**Metabolites in heart ventricles of male and female mice with cardiac myocyte-specific ERα knockout**

Left and right ventricles were taken from aged (54-59-week-old) male and female mice lacking estrogen receptor alpha (ERα) only in cardiac myocytes, and from floxed littermate-type controls that keep the receptor. ERα is a nuclear hormone receptor that mediates many effects of estrogen, and in this model the females became obese while the males did not. Polar metabolites were measured by GC-MS after methoximation and trimethylsilylation.

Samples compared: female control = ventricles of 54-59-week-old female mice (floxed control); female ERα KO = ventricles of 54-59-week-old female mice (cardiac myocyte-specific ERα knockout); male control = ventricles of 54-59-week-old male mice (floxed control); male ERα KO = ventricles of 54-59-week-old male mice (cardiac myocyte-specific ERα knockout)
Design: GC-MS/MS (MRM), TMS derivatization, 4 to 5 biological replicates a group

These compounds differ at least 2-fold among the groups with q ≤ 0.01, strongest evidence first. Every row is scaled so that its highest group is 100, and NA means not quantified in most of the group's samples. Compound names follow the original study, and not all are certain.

Name	female control	female ERα KO	male control	male ERα KO
2-Hydroxy-3-methylbutyric acid	24	26	100	97
2-Hydroxyisobutyric acid	27	29	94	100
Sedoheptulose 7-phosphate	60	100	35	88
beta-Alanine	32	37	82	100
Dopamine	34	89	90	100
Oleic acid	60	100	45	72
Palmitoleic acid	66	100	42	67
D-2-Aminobutyric acid	100	61	39	36
Pantothenic acid	79	100	57	46

The clearest division is by sex: 2-hydroxy-3-methylbutyric acid, 2-hydroxyisobutyric acid and beta-alanine are several-fold higher in males of both genotypes. Female knockouts have the highest oleic acid, palmitoleic acid and sedoheptulose 7-phosphate, while D-2-aminobutyric acid peaks in female controls. Ventricular tissue contains blood, so some circulating metabolites contribute.